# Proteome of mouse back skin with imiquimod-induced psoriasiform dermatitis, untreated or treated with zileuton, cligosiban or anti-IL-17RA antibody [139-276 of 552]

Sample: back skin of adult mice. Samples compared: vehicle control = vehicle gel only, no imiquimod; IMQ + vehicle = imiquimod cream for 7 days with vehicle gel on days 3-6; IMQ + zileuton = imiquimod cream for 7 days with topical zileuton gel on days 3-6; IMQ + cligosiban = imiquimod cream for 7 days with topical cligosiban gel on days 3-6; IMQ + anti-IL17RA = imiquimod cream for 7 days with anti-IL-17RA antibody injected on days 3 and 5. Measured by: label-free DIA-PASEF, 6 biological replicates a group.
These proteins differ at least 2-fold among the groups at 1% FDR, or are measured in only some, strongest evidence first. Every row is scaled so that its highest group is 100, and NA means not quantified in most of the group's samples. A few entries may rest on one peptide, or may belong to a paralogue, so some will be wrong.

| Gene name | Protein | vehicle control | IMQ + vehicle | IMQ + zileuton | IMQ + cligosiban | IMQ + anti-IL17RA |
| --- | --- | --- | --- | --- | --- | --- |
| Il1rn | Interleukin-1 receptor antagonist protein | 34 | 100 | 58 | 55 | 66 |
| Slc7a11 | Cystine/glutamate transporter | 16 | 100 | 30 | 31 | 35 |
| Acp7 | Acid phosphatase type 7 | 31 | 100 | 63 | 57 | 67 |
| P01680 | Ig kappa chain V-IV region S107B | 19 | 100 | 55 | 76 | 75 |
| Dct | L-dopachrome tautomerase | 100 | 21 | 31 | 30 | 23 |
| Coro1a | Coronin-1A | 30 | 100 | 57 | 52 | 65 |
| Sh3d21 | SH3 domain-containing protein 21 | 100 | 28 | 58 | 17 | 8 |
| Asprv1 | Retroviral-like aspartic protease 1 | 28 | 36 | 95 | 100 | 93 |
| Hsd11b1 | 11-beta-hydroxysteroid dehydrogenase 1 | 36 | 90 | 100 | 97 | 97 |
| Nfib | Nuclear factor 1 B-type | 100 | 35 | 40 | 46 | 42 |
| Echdc1 | Ethylmalonyl-CoA decarboxylase | 100 | 34 | 35 | 46 | 43 |
| Sdr16c6 | Short-chain dehydrogenase/reductase family 16C member 6 | 100 | 28 | 30 | 35 | 28 |
| Spn | Leukosialin | 22 | 81 | 66 | 77 | 100 |
| Slc2a3 | Solute carrier family 2, facilitated glucose transporter member 3 | 15 | 100 | 43 | 28 | 26 |
| Klk8 | Kallikrein-8 | 30 | 83 | 93 | 90 | 100 |
| Pld4 | 5'-3' exonuclease PLD4 | 27 | 100 | 65 | 71 | 84 |
| Cers4 | Ceramide synthase 4 | 100 | 29 | 35 | 35 | 28 |
| Slc30a1 | Proton-coupled zinc antiporter SLC30A1 | 100 | 43 | 41 | 38 | 35 |
| Krt75 | Keratin, type II cytoskeletal 75 | 100 | 7 | 26 | 7 | 10 |
| Stom | Stomatin | 37 | 100 | 74 | 82 | 86 |
| Elovl6 | Very long chain fatty acid elongase 6 | 100 | 25 | 29 | 24 | 21 |
| Nfix | Nuclear factor 1 X-type | 100 | 38 | 56 | 63 | 56 |
| P01786 | Ig heavy chain V region MOPC 47A | 30 | 90 | 67 | 81 | 100 |
| Ptges | Prostaglandin E synthase | 34 | 100 | 66 | 70 | 57 |
| Efhd2 | EF-hand domain-containing protein D2 | 33 | 100 | 59 | 57 | 93 |
| Padi1 | Protein-arginine deiminase type-1 | 100 | 29 | 28 | 26 | 29 |
| Alpl | Alkaline phosphatase, tissue-nonspecific isozyme | 100 | 33 | 28 | 40 | 37 |
| Prss22 | Brain-specific serine protease 4 | 29 | 100 | 53 | 27 | 37 |
| Vcan | Versican core protein | 100 | 38 | 38 | 46 | 45 |
| Hsd3b6 | 3 beta-hydroxysteroid dehydrogenase/Delta 5-->4-isomerase type 6 | 100 | 24 | 24 | 26 | 25 |
| Hspa2 | Heat shock-related 70 kDa protein 2 | 100 | 39 | 42 | 47 | 42 |
| Fads3 | Fatty acid desaturase 3 | 100 | 31 | 23 | 31 | 28 |
| P01631 | Ig kappa chain V-II region 26-10 | 30 | 100 | 70 | 84 | 87 |
| Lpo | Lactoperoxidase | NA | 100 | 43 | 43 | 56 |
| Awat2 | Acyl-CoA wax alcohol acyltransferase 2 | 100 | 27 | 31 | 28 | 21 |
| Cpxm1 | Probable carboxypeptidase X1 | 24 | 100 | 95 | 97 | 99 |
| Agrn | Agrin | 100 | 43 | 53 | 54 | 50 |
| Dok3 | Docking protein 3 | 27 | 100 | 64 | 58 | 74 |
| Smpdl3a | Cyclic GMP-AMP phosphodiesterase SMPDL3A | 42 | 90 | 100 | 95 | 92 |
| Klk7 | Kallikrein-7 | 35 | 88 | 94 | 100 | 99 |
| Il16 | Pro-interleukin-16 | 35 | 100 | 61 | 61 | 71 |
| Nckap1l | Nck-associated protein 1-like | 33 | 100 | 76 | 81 | 84 |
| Matn4 | Matrilin-4 | 100 | NA | NA | NA | 6 |
| Hpx | Hemopexin | 31 | 100 | 65 | 81 | 84 |
| Cd38 | ADP-ribosyl cyclase/cyclic ADP-ribose hydrolase 1 | 35 | 83 | 100 | 88 | 85 |
| Gpx1 | Glutathione peroxidase 1 | 43 | 100 | 78 | 79 | 95 |
| Xdh | Xanthine dehydrogenase/oxidase | 47 | 100 | 98 | 96 | 90 |
| Ptprc | Receptor-type tyrosine-protein phosphatase C | 34 | 100 | 73 | 69 | 81 |
| Ces4a | Carboxylesterase 4A | 100 | 35 | 25 | 28 | 25 |
| Fa2h | Fatty acid 2-hydroxylase | 100 | 31 | 34 | 43 | 37 |
| Fam162a | Protein FAM162A | 40 | 92 | 80 | 88 | 100 |
| Nipal4 | Magnesium transporter NIPA4 | 28 | 100 | 64 | 61 | 81 |
| Itgal | Integrin alpha-L | 31 | 100 | 72 | 70 | 80 |
| Slc34a2 | Sodium-dependent phosphate transport protein 2B | 27 | 100 | 89 | 67 | 73 |
| Dock2 | Dedicator of cytokinesis protein 2 | 37 | 100 | 77 | 79 | 79 |
| Pla2g4f | Cytosolic phospholipase A2 zeta | 40 | 75 | 100 | 94 | 82 |
| Tdh | L-threonine 3-dehydrogenase, mitochondrial | 34 | 72 | 100 | 82 | 77 |
| Ldah | Lipid droplet-associated hydrolase | 100 | 35 | 37 | 36 | 39 |
| Cyp26b1 | Cytochrome P450 26B1 | 37 | 100 | 75 | 50 | 60 |
| Slc27a6 | Long-chain fatty acid transport protein 6 | 100 | 42 | 48 | 48 | 45 |
| Ptk6 | Protein-tyrosine kinase 6 | 38 | 100 | 80 | 66 | 73 |
| Aqp3 | Aquaporin-3 | 31 | 76 | 76 | 76 | 100 |
| Ccl27 | C-C motif chemokine 27 | 100 | 22 | 36 | 42 | 45 |
| Napsa | Napsin-A | 32 | 100 | 62 | 54 | 59 |
| Crabp2 | Cellular retinoic acid-binding protein 2 | 40 | 100 | 82 | 70 | 79 |
| Cyrib | CYFIP-related Rac1 interactor B | 40 | 100 | 60 | 63 | 73 |
| Sptlc2 | Serine palmitoyltransferase 2 | 46 | 100 | 77 | 66 | 76 |
| Slc2a1 | Solute carrier family 2, facilitated glucose transporter member 1 | 31 | 68 | 100 | 63 | 76 |
| Myh10 | Myosin-10 | 100 | 43 | 51 | 56 | 50 |
| Krt79 | Keratin, type II cytoskeletal 79 | 100 | 35 | 25 | 33 | 34 |
| Aldh3b1 | Aldehyde dehydrogenase family 3 member B1 | 40 | 100 | 67 | 60 | 61 |
| Slc37a2 | Glucose-6-phosphate exchanger SLC37A2 | 38 | 100 | 85 | 78 | 96 |
| Fbp1 | Fructose-1,6-bisphosphatase 1 | 100 | 9 | 51 | NA | 11 |
| Ces2c | Acylcarnitine hydrolase | 33 | 71 | 100 | 83 | 81 |
| Nbeal2 | Neurobeachin-like protein 2 | 46 | 100 | 83 | 75 | 79 |
| Cd300ld3 | CMRF35-like molecule 3 | 40 | 93 | 95 | 86 | 100 |
| Mab21l4 | Protein mab-21-like 4 | 100 | 40 | 61 | 63 | 58 |
| Arhgdib | Rho GDP-dissociation inhibitor 2 | 34 | 100 | 72 | 70 | 84 |
| Acp5 | Tartrate-resistant acid phosphatase type 5 | 38 | 88 | 100 | 79 | 87 |
| Acox2 | Peroxisomal acyl-coenzyme A oxidase 2 | 100 | 36 | 23 | 32 | 32 |
| Scel | Sciellin | 100 | 47 | 63 | 67 | 65 |
| Gba1 | Lysosomal acid glucosylceramidase | 45 | 100 | 88 | 85 | 84 |
| Igkv12-41 | Immunoglobulin kappa chain variable 12-41 | 21 | 92 | 79 | 81 | 100 |
| Hephl1 | Ferroxidase HEPHL1 | 100 | 86 | 51 | 37 | 34 |
| Lypd3 | Ly6/PLAUR domain-containing protein 3 | 41 | 100 | 83 | 92 | 100 |
| P01723 | Ig lambda-1 chain V region | 39 | 100 | 92 | 98 | 90 |
| Ugt1a1 | UDP-glucuronosyltransferase 1A1 | 100 | 34 | 33 | 41 | 40 |
| Lgmn | Legumain | 36 | 100 | 88 | 79 | 98 |
| Ass1 | Argininosuccinate synthase | 42 | 100 | 93 | 92 | 86 |
| Ca12 | Carbonic anhydrase 12 | 35 | 64 | 100 | 82 | 72 |
| Ighm | Immunoglobulin heavy constant mu | 34 | 100 | 67 | 83 | 78 |
| Ada | Adenosine deaminase | 48 | 98 | 90 | 89 | 100 |
| Wdr47 | WD repeat-containing protein 47 | 100 | 30 | 32 | 31 | 29 |
| Psat1 | Phosphoserine aminotransferase | 47 | 87 | 100 | 83 | 89 |
| Ctss | Cathepsin S | 36 | 100 | 79 | 75 | 98 |
| Serpinb1a | Leukocyte elastase inhibitor A | 44 | 100 | 68 | 72 | 79 |
| Fga | Fibrinogen alpha chain | 31 | 100 | 44 | 57 | 40 |
| Alox12e | Polyunsaturated fatty acid (12S)/(13S)-lipoxygenase, epidermal-type | 100 | 22 | 34 | 61 | 51 |
| Fads2 | Acyl-CoA 6-desaturase | 100 | 23 | 24 | 32 | NA |
| Bbox1 | Gamma-butyrobetaine dioxygenase | 100 | 34 | 50 | 67 | 54 |
| Aldh1a3 | Retinaldehyde dehydrogenase 3 | 100 | 45 | 35 | 24 | 38 |
| Rab31 | Ras-related protein Rab-31 | 43 | 100 | 91 | 79 | 71 |
| Sfrp1 | Secreted frizzled-related protein 1 | 100 | 27 | NA | 34 | 45 |
| B4galnt1 | Beta-1,4 N-acetylgalactosaminyltransferase 1 | 37 | 100 | 77 | 66 | 72 |
| Aldh3a1 | Aldehyde dehydrogenase, dimeric NADP-preferring | 100 | 48 | 45 | 47 | 48 |
| Akr1b8 | Aldose reductase-related protein 2 | 43 | 100 | 95 | 85 | 91 |
| Ppef2 | Serine/threonine-protein phosphatase with EF-hands 2 | 24 | 100 | 53 | 70 | 86 |
| Dbn1 | Drebrin | 100 | 38 | 47 | 54 | 47 |
| Ripk3 | Receptor-interacting serine/threonine-protein kinase 3 | 48 | 100 | 86 | 82 | 88 |
| Sp6 | Transcription factor Sp6 | 100 | 35 | 27 | 27 | 32 |
| Adgre1 | Adhesion G protein-coupled receptor E1 | 24 | 100 | 52 | 52 | 78 |
| Cd44 | CD44 antigen | 49 | 100 | 83 | 80 | 88 |
| Krt80 | Keratin, type II cytoskeletal 80 | 100 | 51 | 47 | 46 | 41 |
| Palld | Palladin | 100 | 49 | 46 | 47 | 43 |
| Fgfbp1 | Fibroblast growth factor-binding protein 1 | 32 | 100 | 73 | 58 | 75 |
| Phf21a | PHD finger protein 21A | NA | 100 | NA | 28 | 45 |
| Mgll | Monoglyceride lipase | 100 | 34 | 42 | 48 | 47 |
| Ltbp4 | Latent-transforming growth factor beta-binding protein 4 | 100 | 44 | 50 | 54 | 51 |
| Fcer1g | High affinity immunoglobulin epsilon receptor subunit gamma | 26 | 100 | 51 | 60 | 96 |
| Stfa2 | Stefin-2 | NA | 100 | 44 | 47 | 63 |
| Ctse | Cathepsin E | 100 | 61 | 36 | 41 | 40 |
| Fgb | Fibrinogen beta chain | 35 | 100 | 45 | 56 | 43 |
| Apbb1ip | Amyloid beta A4 precursor protein-binding family B member 1-interacting protein | 31 | 100 | 64 | 61 | 79 |
| Cyp2s1 | Cytochrome P450 2S1 | 100 | 40 | 60 | 46 | 45 |
| Abcb9 | ABC-type oligopeptide transporter ABCB9 | 34 | 100 | 38 | 45 | 26 |
| Dsc1 | Desmocollin-1 | 45 | 82 | 99 | 100 | 98 |
| Mmp8 | Neutrophil collagenase | NA | 100 | 35 | 40 | 23 |
| Mpeg1 | Macrophage-expressed gene 1 protein | 41 | 100 | 74 | 75 | 89 |
| Casp14 | Caspase-14 | 41 | 77 | 81 | 96 | 100 |
| Itih4 | Inter alpha-trypsin inhibitor, heavy chain 4 | 39 | 100 | 54 | 63 | 60 |
| Cyp17a1 | Steroid 17-alpha-hydroxylase/17,20 lyase | 100 | 28 | 37 | 37 | 31 |
| Nab2 | NGFI-A-binding protein 2 | 100 | 50 | 52 | 48 | 49 |
| Slc39a10 | Zinc transporter ZIP10 | 100 | 43 | 39 | 58 | 51 |
| Arpc5 | Actin-related protein 2/3 complex subunit 5 | 48 | 100 | 72 | 83 | 91 |
| Pla2g4d | Cytosolic phospholipase A2 delta | NA | 100 | 64 | 23 | 22 |
| Lcp2 | Lymphocyte cytosolic protein 2 | 32 | 100 | 49 | 60 | 67 |
| Tnc | Tenascin | 33 | 100 | 72 | 53 | 61 |
| Crispld2 | Cysteine-rich secretory protein LCCL domain-containing 2 | 41 | 100 | 57 | 56 | 53 |